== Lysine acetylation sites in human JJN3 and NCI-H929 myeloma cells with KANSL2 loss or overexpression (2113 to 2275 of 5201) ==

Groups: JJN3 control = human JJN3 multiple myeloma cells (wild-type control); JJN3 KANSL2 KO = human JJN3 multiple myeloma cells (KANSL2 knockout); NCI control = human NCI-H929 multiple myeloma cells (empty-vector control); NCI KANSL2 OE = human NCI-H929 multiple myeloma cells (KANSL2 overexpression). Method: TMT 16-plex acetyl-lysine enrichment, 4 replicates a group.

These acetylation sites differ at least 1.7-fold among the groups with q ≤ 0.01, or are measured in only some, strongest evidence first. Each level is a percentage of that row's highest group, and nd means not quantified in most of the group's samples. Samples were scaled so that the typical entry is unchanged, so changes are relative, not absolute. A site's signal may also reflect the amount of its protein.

* MSH2 K550 (DNA mismatch repair protein Msh2) [P43246]  JJN3 control = 34, JJN3 KANSL2 KO = 37, NCI control = 88, NCI KANSL2 OE = 100
* TARS1 K712 (Threonine--tRNA ligase 1, cytoplasmic) [P26639]  JJN3 control = 52, JJN3 KANSL2 KO = 45, NCI control = 100, NCI KANSL2 OE = 100
* FKBP5 K342 (Peptidyl-prolyl cis-trans isomerase FKBP5) [Q13451]  JJN3 control = 42, JJN3 KANSL2 KO = 32, NCI control = 100, NCI KANSL2 OE = 91
* CHMP7 K451 (Charged multivesicular body protein 7) [Q8WUX9]  JJN3 control = 87, JJN3 KANSL2 KO = 100, NCI control = 32, NCI KANSL2 OE = 40
* RPL3 K385 (Large ribosomal subunit protein uL3) [P39023]  JJN3 control = 40, JJN3 KANSL2 KO = 39, NCI control = 91, NCI KANSL2 OE = 100
* HSP90AB1 K565 (Heat shock protein HSP 90-beta) [P08238]  JJN3 control = 100, JJN3 KANSL2 KO = 93, NCI control = 51, NCI KANSL2 OE = 36
* HSP90B1 K479 (Endoplasmin) [P14625]  JJN3 control = 44, JJN3 KANSL2 KO = 33, NCI control = 100, NCI KANSL2 OE = 87
* HTATSF1 K473 (17S U2 SnRNP complex component HTATSF1) [O43719]  JJN3 control = 42, JJN3 KANSL2 KO = 34, NCI control = 100, NCI KANSL2 OE = 92
* HSP90AA1 K446 (Heat shock protein HSP 90-alpha) [P07900]  JJN3 control = 34, JJN3 KANSL2 KO = 34, NCI control = 100, NCI KANSL2 OE = 91
* ZZZ3 K138 (ZZ-type zinc finger-containing protein 3) [Q8IYH5]  JJN3 control = 84, JJN3 KANSL2 KO = 100, NCI control = 39, NCI KANSL2 OE = 38
* CDK13/CDK12 K951 (Cyclin-dependent kinase 13) [Q14004]  JJN3 control = 100, JJN3 KANSL2 KO = 89, NCI control = 46, NCI KANSL2 OE = 50
* ATXN7 K220 (Ataxin-7) [O15265]  JJN3 control = 100, JJN3 KANSL2 KO = 87, NCI control = 45, NCI KANSL2 OE = 52
* KMT2C K2398 (Histone-lysine N-methyltransferase 2C) [Q8NEZ4]  JJN3 control = 69, JJN3 KANSL2 KO = 100, NCI control = 40, NCI KANSL2 OE = 41
* PMVK K69 (Phosphomevalonate kinase) [Q15126]  JJN3 control = 52, JJN3 KANSL2 KO = 42, NCI control = 93, NCI KANSL2 OE = 100
* SCAMP3 K74 (Secretory carrier-associated membrane protein 3) [O14828]  JJN3 control = 100, JJN3 KANSL2 KO = 76, NCI control = 42, NCI KANSL2 OE = 41
* HDLBP K605 (Vigilin) [Q00341]  JJN3 control = 46, JJN3 KANSL2 KO = 46, NCI control = 97, NCI KANSL2 OE = 100
* TLE4 K237 (Transducin-like enhancer protein 4) [Q04727]  JJN3 control = 45, JJN3 KANSL2 KO = 100, NCI control = 61, NCI KANSL2 OE = 43
* HSP90AB1/HSP90AB2P K263 (Heat shock protein HSP 90-beta) [P08238]  JJN3 control = 100, JJN3 KANSL2 KO = 53, NCI control = 48, NCI KANSL2 OE = 36
* RPS20 K34 (Small ribosomal subunit protein uS10) [P60866]  JJN3 control = 36, JJN3 KANSL2 KO = 35, NCI control = 97, NCI KANSL2 OE = 100
* PPP1R10 K274 (Serine/threonine-protein phosphatase 1 regulatory subunit 10) [Q96QC0]  JJN3 control = 97, JJN3 KANSL2 KO = 100, NCI control = 40, NCI KANSL2 OE = 61
* ACTB/ACTG2/ACTG1 K50 (Actin, cytoplasmic 1) [P60709]  JJN3 control = 100, JJN3 KANSL2 KO = 95, NCI control = 44, NCI KANSL2 OE = 41
* HSPD1 K417 (60 kDa heat shock protein, mitochondrial) [P10809]  JJN3 control = 44, JJN3 KANSL2 KO = 41, NCI control = 100, NCI KANSL2 OE = 95
* VCP K565 (Transitional endoplasmic reticulum ATPase) [P55072]  JJN3 control = 35, JJN3 KANSL2 KO = 48, NCI control = 100, NCI KANSL2 OE = 99
* NES K598 (Nestin) [P48681]  JJN3 control = 36, JJN3 KANSL2 KO = 39, NCI control = 100, NCI KANSL2 OE = 84
* COX17 K40 (Cytochrome c oxidase copper chaperone) [Q14061]  JJN3 control = 37, JJN3 KANSL2 KO = 40, NCI control = 100, NCI KANSL2 OE = 77
* CTDSPL2 K53 (CTD small phosphatase-like protein 2) [Q05D32]  JJN3 control = 100, JJN3 KANSL2 KO = 90, NCI control = 48, NCI KANSL2 OE = 49
* TSFM K88 (Elongation factor Ts, mitochondrial) [P43897]  JJN3 control = 42, JJN3 KANSL2 KO = 39, NCI control = 90, NCI KANSL2 OE = 100
* SFPQ K208 (Splicing factor, proline- and glutamine-rich) [P23246]  JJN3 control = 48, JJN3 KANSL2 KO = 100, NCI control = 42, NCI KANSL2 OE = 42
* MYH9 K8 (Myosin-9) [P35579]  JJN3 control = 100, JJN3 KANSL2 KO = 94, NCI control = 47, NCI KANSL2 OE = 47
* H1-2 K159 (Histone H1.2) [P16403]  JJN3 control = 100, JJN3 KANSL2 KO = 69, NCI control = 54, NCI KANSL2 OE = 37
* POLD3 K227 (DNA polymerase delta subunit 3) [Q15054]  JJN3 control = 100, JJN3 KANSL2 KO = 82, NCI control = 38, NCI KANSL2 OE = 39
* AAGAB K290 (Alpha- and gamma-adaptin-binding protein p34) [Q6PD74]  JJN3 control = 100, JJN3 KANSL2 KO = 100, NCI control = 42, NCI KANSL2 OE = 45
* SF1 K15 (Splicing factor 1) [Q15637]  JJN3 control = 69, JJN3 KANSL2 KO = 100, NCI control = 46, NCI KANSL2 OE = 45
* SRSF1 K48 (Serine/arginine-rich splicing factor 1) [Q07955]  JJN3 control = 40, JJN3 KANSL2 KO = 42, NCI control = 100, NCI KANSL2 OE = 96
* NDUFS3 K253 (NADH dehydrogenase [ubiquinone] iron-sulfur protein 3, mitochondrial) [O75489]  JJN3 control = 56, JJN3 KANSL2 KO = 43, NCI control = 96, NCI KANSL2 OE = 100
* ZNF324 K507 (Zinc finger protein 324A) [O75467]  JJN3 control = 93, JJN3 KANSL2 KO = 100, NCI control = 37, NCI KANSL2 OE = 48
* LRRC41 K375 (Leucine-rich repeat-containing protein 41) [Q15345]  JJN3 control = 100, JJN3 KANSL2 KO = 80, NCI control = 37, NCI KANSL2 OE = 36
* MSL2 K406 (E3 ubiquitin-protein ligase MSL2) [Q9HCI7]  JJN3 control = 100, JJN3 KANSL2 KO = 83, NCI control = 46, NCI KANSL2 OE = 46
* AFF4 K627 (AF4/FMR2 family member 4) [Q9UHB7]  JJN3 control = 40, JJN3 KANSL2 KO = 67, NCI control = 100, NCI KANSL2 OE = 90
* BCLAF1 K681 (Bcl-2-associated transcription factor 1) [Q9NYF8]  JJN3 control = 88, JJN3 KANSL2 KO = 100, NCI control = 61, NCI KANSL2 OE = 41
* SPTY2D1 K12 (Protein SPT2 homolog) [Q68D10]  JJN3 control = 98, JJN3 KANSL2 KO = 100, NCI control = 47, NCI KANSL2 OE = 41
* DDX5 K375 (Probable ATP-dependent RNA helicase DDX5) [P17844]  JJN3 control = 27, JJN3 KANSL2 KO = 43, NCI control = 85, NCI KANSL2 OE = 100
* BIN2 K145 (Bridging integrator 2) [Q9UBW5]  JJN3 control = 43, JJN3 KANSL2 KO = 45, NCI control = 100, NCI KANSL2 OE = 88
* MZT2A K151 (Mitotic-spindle organizing protein 2A) [Q6P582]  JJN3 control = 100, JJN3 KANSL2 KO = 95, NCI control = 37, NCI KANSL2 OE = 30
* IMPDH2 K208 (Inosine-5'-monophosphate dehydrogenase 2) [P12268]  JJN3 control = 94, JJN3 KANSL2 KO = 100, NCI control = 45, NCI KANSL2 OE = 42
* RPS15A K19 (Small ribosomal subunit protein uS8) [P62244]  JJN3 control = 44, JJN3 KANSL2 KO = 31, NCI control = 96, NCI KANSL2 OE = 100
* ACO1 K379 (Cytoplasmic aconitate hydratase) [P21399]  JJN3 control = 71, JJN3 KANSL2 KO = 43, NCI control = 100, NCI KANSL2 OE = 98
* SSB K116 (Lupus La protein) [P05455]  JJN3 control = 41, JJN3 KANSL2 KO = 39, NCI control = 75, NCI KANSL2 OE = 100
* MDC1 K616 (Mediator of DNA damage checkpoint protein 1) [Q14676]  JJN3 control = 91, JJN3 KANSL2 KO = 100, NCI control = 42, NCI KANSL2 OE = 44
* YWHAQ K80 (14-3-3 protein theta) [P27348]  JJN3 control = 49, JJN3 KANSL2 KO = 41, NCI control = 99, NCI KANSL2 OE = 100
* HAUS6 K497 (HAUS augmin-like complex subunit 6) [Q7Z4H7]  JJN3 control = 100, JJN3 KANSL2 KO = 98, NCI control = 47, NCI KANSL2 OE = 50
* TAF9 K245 (Transcription initiation factor TFIID subunit 9) [Q16594]  JJN3 control = 60, JJN3 KANSL2 KO = 100, NCI control = 29, NCI KANSL2 OE = 22
* POLR3G K143 (DNA-directed RNA polymerase III subunit RPC7) [O15318]  JJN3 control = 100, JJN3 KANSL2 KO = 96, NCI control = 46, NCI KANSL2 OE = 51
* STIP1 K344 (Stress-induced-phosphoprotein 1) [P31948]  JJN3 control = 44, JJN3 KANSL2 KO = 49, NCI control = 100, NCI KANSL2 OE = 85
* HDAC9 K439 (Histone deacetylase 9) [Q9UKV0]  JJN3 control = 70, JJN3 KANSL2 KO = 100, NCI control = 36, NCI KANSL2 OE = 33
* NOP56 K227 (Nucleolar protein 56) [O00567]  JJN3 control = 49, JJN3 KANSL2 KO = 44, NCI control = 100, NCI KANSL2 OE = 96
* ZFAND5 K209 (AN1-type zinc finger protein 5) [O76080]  JJN3 control = 100, JJN3 KANSL2 KO = 91, NCI control = 44, NCI KANSL2 OE = 56
* GALK2 K440 (N-acetylgalactosamine kinase) [Q01415]  JJN3 control = 81, JJN3 KANSL2 KO = 100, NCI control = 47, NCI KANSL2 OE = 42
* NCOA6 K1314 (Nuclear receptor coactivator 6) [Q14686]  JJN3 control = 85, JJN3 KANSL2 KO = 100, NCI control = 46, NCI KANSL2 OE = 51
* CHMP2B K107 (Charged multivesicular body protein 2b) [Q9UQN3]  JJN3 control = 100, JJN3 KANSL2 KO = 89, NCI control = 35, NCI KANSL2 OE = 42
* RBM17 K21 (Splicing factor 45) [Q96I25]  JJN3 control = 78, JJN3 KANSL2 KO = 100, NCI control = 47, NCI KANSL2 OE = 49
* SFXN1 K202 (Sideroflexin-1) [Q9H9B4]  JJN3 control = 46, JJN3 KANSL2 KO = 40, NCI control = 100, NCI KANSL2 OE = 98
* ZRANB2 K59 (Zinc finger Ran-binding domain-containing protein 2) [O95218]  JJN3 control = 100, JJN3 KANSL2 KO = 100, NCI control = 50, NCI KANSL2 OE = 46
* BCOR K1304 (BCL-6 corepressor) [Q6W2J9]  JJN3 control = 100, JJN3 KANSL2 KO = 95, NCI control = 42, NCI KANSL2 OE = 55
* CDC42BPA K549 (Non-specific serine/threonine protein kinase) [Q5VT25]  JJN3 control = 49, JJN3 KANSL2 KO = 36, NCI control = 100, NCI KANSL2 OE = 91
* KAT8 K116 (Histone acetyltransferase KAT8) [Q9H7Z6]  JJN3 control = 100, JJN3 KANSL2 KO = 81, NCI control = 46, NCI KANSL2 OE = 52
* SETX K1221 (Probable helicase senataxin) [Q7Z333]  JJN3 control = 100, JJN3 KANSL2 KO = 56, NCI control = 47, NCI KANSL2 OE = 42
* ADAR K418 (Double-stranded RNA-specific adenosine deaminase) [P55265]  JJN3 control = 50, JJN3 KANSL2 KO = 43, NCI control = 100, NCI KANSL2 OE = 96
* NARS1 K490 (Asparagine--tRNA ligase, cytoplasmic) [O43776]  JJN3 control = 46, JJN3 KANSL2 KO = 46, NCI control = 96, NCI KANSL2 OE = 100
* SPOUT1 K134 (28S rRNA (uridine-N(3))-methyltransferase) [Q5T280]  JJN3 control = 100, JJN3 KANSL2 KO = 97, NCI control = 46, NCI KANSL2 OE = 58
* RPL4 K181 (Large ribosomal subunit protein uL4) [P36578]  JJN3 control = 37, JJN3 KANSL2 KO = 31, NCI control = 96, NCI KANSL2 OE = 100
* VARS1 K958 (Valine--tRNA ligase) [P26640]  JJN3 control = 96, JJN3 KANSL2 KO = 100, NCI control = 53, NCI KANSL2 OE = 44
* VPS35 K662 (Vacuolar protein sorting-associated protein 35) [Q96QK1]  JJN3 control = 54, JJN3 KANSL2 KO = 38, NCI control = 100, NCI KANSL2 OE = 96
* FDXR K376 (NADPH:adrenodoxin oxidoreductase, mitochondrial) [P22570]  JJN3 control = 48, JJN3 KANSL2 KO = 40, NCI control = 100, NCI KANSL2 OE = 89
* UBA1 K528 (Ubiquitin-like modifier-activating enzyme 1) [P22314]  JJN3 control = 37, JJN3 KANSL2 KO = 35, NCI control = 100, NCI KANSL2 OE = 92
* UBE2E1 K50 (Ubiquitin-conjugating enzyme E2 E1) [P51965]  JJN3 control = 100, JJN3 KANSL2 KO = 98, NCI control = 49, NCI KANSL2 OE = 52
* RPL36AL K97 (Ribosomal protein eL42-like) [Q969Q0]  JJN3 control = 30, JJN3 KANSL2 KO = 26, NCI control = 87, NCI KANSL2 OE = 100
* HDHD3 K15 (Haloacid dehalogenase-like hydrolase domain-containing protein 3) [Q9BSH5]  JJN3 control = 100, JJN3 KANSL2 KO = 91, NCI control = 53, NCI KANSL2 OE = 44
* GSPT1/GSPT2 K208 (Eukaryotic peptide chain release factor GTP-binding subunit ERF3A) [P15170]  JJN3 control = 51, JJN3 KANSL2 KO = 47, NCI control = 91, NCI KANSL2 OE = 100
* IMMT K423 (MICOS complex subunit MIC60) [Q16891]  JJN3 control = 53, JJN3 KANSL2 KO = 38, NCI control = 93, NCI KANSL2 OE = 100
* EML2 K8 (Echinoderm microtubule-associated protein-like 2) [O95834]  JJN3 control = 48, JJN3 KANSL2 KO = 45, NCI control = 100, NCI KANSL2 OE = 88
* INO80D K539 (INO80 complex subunit D) [Q53TQ3]  JJN3 control = 95, JJN3 KANSL2 KO = 100, NCI control = 97, NCI KANSL2 OE = 45
* NFS1 K453 (Cysteine desulfurase) [Q9Y697]  JJN3 control = 82, JJN3 KANSL2 KO = 37, NCI control = 100, NCI KANSL2 OE = 100
* GCN1 K24 (Stalled ribosome sensor GCN1) [Q92616]  JJN3 control = 57, JJN3 KANSL2 KO = 36, NCI control = 100, NCI KANSL2 OE = 96
* RPL23A K115 (Large ribosomal subunit protein uL23) [P62750]  JJN3 control = 36, JJN3 KANSL2 KO = 40, NCI control = 84, NCI KANSL2 OE = 100
* MMUT K602 (Methylmalonyl-CoA mutase, mitochondrial) [P22033]  JJN3 control = 100, JJN3 KANSL2 KO = 71, NCI control = 41, NCI KANSL2 OE = 40
* SDSL K61 (Serine dehydratase-like) [Q96GA7]  JJN3 control = 40, JJN3 KANSL2 KO = 44, NCI control = 100, NCI KANSL2 OE = 88
* RBM15 K762 (Putative RNA-binding protein 15) [Q96T37]  JJN3 control = 74, JJN3 KANSL2 KO = 100, NCI control = 42, NCI KANSL2 OE = 41
* TARS2 K520 (Threonine--tRNA ligase, mitochondrial) [Q9BW92]  JJN3 control = 42, JJN3 KANSL2 KO = 38, NCI control = 100, NCI KANSL2 OE = 85
* GOT2 K159 (Aspartate aminotransferase, mitochondrial) [P00505]  JJN3 control = 100, JJN3 KANSL2 KO = 94, NCI control = 53, NCI KANSL2 OE = 44
* MANF K152 (Mesencephalic astrocyte-derived neurotrophic factor) [P55145]  JJN3 control = 51, JJN3 KANSL2 KO = 36, NCI control = 100, NCI KANSL2 OE = 88
* MANF K157 (Mesencephalic astrocyte-derived neurotrophic factor) [P55145]  JJN3 control = 28, JJN3 KANSL2 KO = 28, NCI control = 100, NCI KANSL2 OE = 88
* POLR3D K54 (DNA-directed RNA polymerase III subunit RPC4) [P05423]  JJN3 control = 100, JJN3 KANSL2 KO = 91, NCI control = 45, NCI KANSL2 OE = 50
* HIBCH K360 (3-hydroxyisobutyryl-CoA hydrolase, mitochondrial) [Q6NVY1]  JJN3 control = 47, JJN3 KANSL2 KO = 47, NCI control = 100, NCI KANSL2 OE = 71
* WDFY4 K2142 (WD repeat- and FYVE domain-containing protein 4) [Q6ZS81]  JJN3 control = 51, JJN3 KANSL2 KO = 45, NCI control = 97, NCI KANSL2 OE = 100
* MTHFD2 K286 (Bifunctional methylenetetrahydrofolate dehydrogenase/cyclohydrolase, mitochondrial) [P13995]  JJN3 control = 48, JJN3 KANSL2 KO = 48, NCI control = 100, NCI KANSL2 OE = 96
* PSMC1 K237 (26S proteasome regulatory subunit 4) [P62191]  JJN3 control = 100, JJN3 KANSL2 KO = 96, NCI control = 40, NCI KANSL2 OE = 47
* MRPL39 K64 (Large ribosomal subunit protein mL39) [Q9NYK5]  JJN3 control = 55, JJN3 KANSL2 KO = 47, NCI control = 100, NCI KANSL2 OE = 94
* P4HB K114 (Protein disulfide-isomerase) [P07237]  JJN3 control = 42, JJN3 KANSL2 KO = 33, NCI control = 100, NCI KANSL2 OE = 77
* NKTR K1216 (NK-tumor recognition protein) [P30414]  JJN3 control = 88, JJN3 KANSL2 KO = 100, NCI control = 46, NCI KANSL2 OE = 45
* PRDX1 K190 (Peroxiredoxin-1) [Q06830]  JJN3 control = 93, JJN3 KANSL2 KO = 100, NCI control = 42, NCI KANSL2 OE = 48
* NOL8 K518 (Nucleolar protein 8) [Q76FK4]  JJN3 control = 84, JJN3 KANSL2 KO = 100, NCI control = 34, NCI KANSL2 OE = 40
* IMMT K313 (MICOS complex subunit MIC60) [Q16891]  JJN3 control = 51, JJN3 KANSL2 KO = 43, NCI control = 100, NCI KANSL2 OE = 94
* HMGB2 K65 (High mobility group protein B2) [P26583]  JJN3 control = 43, JJN3 KANSL2 KO = 38, NCI control = 100, NCI KANSL2 OE = 94
* TSFM K200 (Elongation factor Ts, mitochondrial) [P43897]  JJN3 control = 55, JJN3 KANSL2 KO = 44, NCI control = 95, NCI KANSL2 OE = 100
* PAPOLA K650 (Poly(A) polymerase alpha) [P51003]  JJN3 control = 46, JJN3 KANSL2 KO = 64, NCI control = 83, NCI KANSL2 OE = 100
* ACADVL K276 (Very long-chain specific acyl-CoA dehydrogenase, mitochondrial) [P49748]  JJN3 control = 48, JJN3 KANSL2 KO = 49, NCI control = 100, NCI KANSL2 OE = 95
* EIF3I K213 (Eukaryotic translation initiation factor 3 subunit I) [Q13347]  JJN3 control = 42, JJN3 KANSL2 KO = 42, NCI control = 100, NCI KANSL2 OE = 100
* HNRNPC K157 (Heterogeneous nuclear ribonucleoproteins C1/C2) [P07910]  JJN3 control = 80, JJN3 KANSL2 KO = 100, NCI control = 42, NCI KANSL2 OE = 48
* NHP2L1 K257 (NHP2-like protein 1) [A0A3B3IUA2]  JJN3 control = 98, JJN3 KANSL2 KO = 100, NCI control = 53, NCI KANSL2 OE = 39
* CALU K165 (Calumenin) [O43852]  JJN3 control = 49, JJN3 KANSL2 KO = 48, NCI control = 95, NCI KANSL2 OE = 100
* PRPS1 K34 (Ribose-phosphate pyrophosphokinase 1) [P60891]  JJN3 control = 35, JJN3 KANSL2 KO = 19, NCI control = 100, NCI KANSL2 OE = 90
* ETHE1 K66 (Persulfide dioxygenase ETHE1, mitochondrial) [O95571]  JJN3 control = 54, JJN3 KANSL2 KO = 46, NCI control = 100, NCI KANSL2 OE = 99
* ESCO2 K129 (N-acetyltransferase ESCO2) [Q56NI9]  JJN3 control = 66, JJN3 KANSL2 KO = 38, NCI control = 91, NCI KANSL2 OE = 100
* CS K366 (Citrate synthase, mitochondrial) [O75390]  JJN3 control = 58, JJN3 KANSL2 KO = 45, NCI control = 100, NCI KANSL2 OE = 92
* UNC119B K24 (Protein unc-119 homolog B) [A6NIH7]  JJN3 control = 100, JJN3 KANSL2 KO = 99, NCI control = 42, NCI KANSL2 OE = 42
* CWC25 K385 (Pre-mRNA-splicing factor CWC25 homolog) [Q9NXE8]  JJN3 control = 100, JJN3 KANSL2 KO = 90, NCI control = 41, NCI KANSL2 OE = 55
* MMAA K341 (Methylmalonic aciduria type A protein, mitochondrial) [Q8IVH4]  JJN3 control = 100, JJN3 KANSL2 KO = 98, NCI control = 45, NCI KANSL2 OE = 44
* CDC37 K147 (Hsp90 co-chaperone Cdc37) [Q16543]  JJN3 control = 90, JJN3 KANSL2 KO = 100, NCI control = 46, NCI KANSL2 OE = 24
* OXCT1 K480 (Succinyl-CoA:3-ketoacid coenzyme A transferase 1, mitochondrial) [P55809]  JJN3 control = 96, JJN3 KANSL2 KO = 100, NCI control = 56, NCI KANSL2 OE = 50
* BUD23 K196 (18S rRNA (guanine-N(7))-methyltransferase) [O43709]  JJN3 control = 100, JJN3 KANSL2 KO = 82, NCI control = 43, NCI KANSL2 OE = 47
* RPL7L1 K47 (60S ribosomal protein L7-like 1) [Q6DKI1]  JJN3 control = 46, JJN3 KANSL2 KO = 73, NCI control = 93, NCI KANSL2 OE = 100
* PLS3 K545 (Plastin-3) [P13797]  JJN3 control = 100, JJN3 KANSL2 KO = 76, NCI control = 44, NCI KANSL2 OE = 49
* EEF1B2 K73 (Elongation factor 1-beta) [P24534]  JJN3 control = 29, JJN3 KANSL2 KO = 31, NCI control = 91, NCI KANSL2 OE = 100
* MAP2K2 K352 (Dual specificity mitogen-activated protein kinase kinase 2) [P36507]  JJN3 control = 48, JJN3 KANSL2 KO = 37, NCI control = 100, NCI KANSL2 OE = 85
* ENO1 K262 (Alpha-enolase) [P06733]  JJN3 control = 27, JJN3 KANSL2 KO = 18, NCI control = 100, NCI KANSL2 OE = 77
* SPTBN1 K2346 (Spectrin beta chain, non-erythrocytic 1) [A0A087WUZ3]  JJN3 control = 100, JJN3 KANSL2 KO = 89, NCI control = 53, NCI KANSL2 OE = 48
* RPL27 K133 (Large ribosomal subunit protein eL27) [P61353]  JJN3 control = 35, JJN3 KANSL2 KO = 37, NCI control = 100, NCI KANSL2 OE = 75
* THUMPD1 K285 (THUMP domain-containing protein 1) [Q9NXG2]  JJN3 control = 72, JJN3 KANSL2 KO = 100, NCI control = 40, NCI KANSL2 OE = 30
* NOMO1 K438 (Nodal modulator 1) [Q15155]  JJN3 control = 52, JJN3 KANSL2 KO = 46, NCI control = 98, NCI KANSL2 OE = 100
* CAD K754 (CAD protein) [P27708]  JJN3 control = 90, JJN3 KANSL2 KO = 100, NCI control = 44, NCI KANSL2 OE = 42
* SPCS2 K164 (Signal peptidase complex subunit 2) [Q15005]  JJN3 control = 38, JJN3 KANSL2 KO = 39, NCI control = 100, NCI KANSL2 OE = 99
* PFKP K395 (ATP-dependent 6-phosphofructokinase, platelet type) [Q01813]  JJN3 control = 41, JJN3 KANSL2 KO = 43, NCI control = 100, NCI KANSL2 OE = 94
* PKM K206 (Pyruvate kinase PKM) [P14618]  JJN3 control = 100, JJN3 KANSL2 KO = 95, NCI control = 52, NCI KANSL2 OE = 44
* OXCT1 K451 (Succinyl-CoA:3-ketoacid coenzyme A transferase 1, mitochondrial) [P55809]  JJN3 control = 98, JJN3 KANSL2 KO = 100, NCI control = 45, NCI KANSL2 OE = 44
* MPST K236 (3-mercaptopyruvate sulfurtransferase) [P25325]  JJN3 control = 57, JJN3 KANSL2 KO = 45, NCI control = 97, NCI KANSL2 OE = 100
* GARS1 K207 (Glycine--tRNA ligase) [P41250]  JJN3 control = 49, JJN3 KANSL2 KO = 48, NCI control = 100, NCI KANSL2 OE = 92
* KANSL1L K693 (KAT8 regulatory NSL complex subunit 1-like protein) [A0AUZ9]  JJN3 control = 66, JJN3 KANSL2 KO = 38, NCI control = 83, NCI KANSL2 OE = 100
* BRAP K146 (BRCA1-associated protein) [Q7Z569]  JJN3 control = 92, JJN3 KANSL2 KO = 100, NCI control = 35, NCI KANSL2 OE = 43
* MTHFD1 K504 (C-1-tetrahydrofolate synthase, cytoplasmic) [P11586]  JJN3 control = 54, JJN3 KANSL2 KO = 28, NCI control = 95, NCI KANSL2 OE = 100
* HDLBP K711 (Vigilin) [Q00341]  JJN3 control = 34, JJN3 KANSL2 KO = 34, NCI control = 88, NCI KANSL2 OE = 100
* TRAP1 K629 (Heat shock protein 75 kDa, mitochondrial) [Q12931]  JJN3 control = 51, JJN3 KANSL2 KO = 35, NCI control = 91, NCI KANSL2 OE = 100
* HNRNPU K17 (Heterogeneous nuclear ribonucleoprotein U) [Q00839]  JJN3 control = 42, JJN3 KANSL2 KO = 42, NCI control = 100, NCI KANSL2 OE = 94
* SON K2108 (Protein SON) [P18583]  JJN3 control = 85, JJN3 KANSL2 KO = 100, NCI control = 46, NCI KANSL2 OE = 47
* ANKRD54 K217 (Ankyrin repeat domain-containing protein 54) [Q6NXT1]  JJN3 control = 40, JJN3 KANSL2 KO = 57, NCI control = 66, NCI KANSL2 OE = 100
* NUCKS1 K188 (Nuclear ubiquitous casein and cyclin-dependent kinase substrate 1) [Q9H1E3]  JJN3 control = 79, JJN3 KANSL2 KO = 100, NCI control = 45, NCI KANSL2 OE = 47
* CCDC12 K78 (Coiled-coil domain-containing protein 12) [Q8WUD4]  JJN3 control = 100, JJN3 KANSL2 KO = 96, NCI control = 52, NCI KANSL2 OE = 51
* DBI K72 (Acyl-CoA-binding protein) [P07108]  JJN3 control = 42, JJN3 KANSL2 KO = 45, NCI control = 96, NCI KANSL2 OE = 100
* GNG7 K60 (Guanine nucleotide-binding protein G(I)/G(S)/G(O) subunit gamma-7) [O60262]  JJN3 control = 34, JJN3 KANSL2 KO = 45, NCI control = 93, NCI KANSL2 OE = 100
* GTSE1 K254 (G2 and S phase-expressed protein 1) [Q9NYZ3]  JJN3 control = 84, JJN3 KANSL2 KO = 100, NCI control = 43, NCI KANSL2 OE = 50
* EP300 K1180 (Histone acetyltransferase p300) [Q09472]  JJN3 control = 100, JJN3 KANSL2 KO = 98, NCI control = 60, NCI KANSL2 OE = 45
* ACSL3 K392 (Long-chain-fatty-acid--CoA ligase 3) [O95573]  JJN3 control = 41, JJN3 KANSL2 KO = 37, NCI control = 70, NCI KANSL2 OE = 100
* RPS14 K61 (Small ribosomal subunit protein uS11) [P62263]  JJN3 control = 45, JJN3 KANSL2 KO = 40, NCI control = 90, NCI KANSL2 OE = 100
* HMGB1 K127 (High mobility group protein B1) [P09429]  JJN3 control = 47, JJN3 KANSL2 KO = 44, NCI control = 100, NCI KANSL2 OE = 90
* TAF3 K522 (Transcription initiation factor TFIID subunit 3) [Q5VWG9]  JJN3 control = 100, JJN3 KANSL2 KO = 94, NCI control = 46, NCI KANSL2 OE = 47
* GATAD1 K108 (GATA zinc finger domain-containing protein 1) [Q8WUU5]  JJN3 control = 81, JJN3 KANSL2 KO = 100, NCI control = 41, NCI KANSL2 OE = 40
* KMT2C K2841 (Histone-lysine N-methyltransferase 2C) [Q8NEZ4]  JJN3 control = 87, JJN3 KANSL2 KO = 100, NCI control = 45, NCI KANSL2 OE = 41
* SDHA K541 (Succinate dehydrogenase [ubiquinone] flavoprotein subunit, mitochondrial) [P31040]  JJN3 control = 49, JJN3 KANSL2 KO = 50, NCI control = 100, NCI KANSL2 OE = 95
* ATP11C K622 (Phospholipid-transporting ATPase) [Q8NB49]  JJN3 control = 100, JJN3 KANSL2 KO = 84, NCI control = 49, NCI KANSL2 OE = 46
* WDR1 K90 (WD repeat-containing protein 1) [O75083]  JJN3 control = 55, JJN3 KANSL2 KO = 38, NCI control = 100, NCI KANSL2 OE = 92
* MTHFD2 K50 (Bifunctional methylenetetrahydrofolate dehydrogenase/cyclohydrolase, mitochondrial) [P13995]  JJN3 control = 52, JJN3 KANSL2 KO = 47, NCI control = 100, NCI KANSL2 OE = 100
* RBM26 K709 (RNA-binding protein 26) [Q5T8P6]  JJN3 control = 91, JJN3 KANSL2 KO = 100, NCI control = 43, NCI KANSL2 OE = 35
* ZNF281 K787 (Zinc finger protein 281) [Q9Y2X9]  JJN3 control = 84, JJN3 KANSL2 KO = 100, NCI control = 45, NCI KANSL2 OE = 51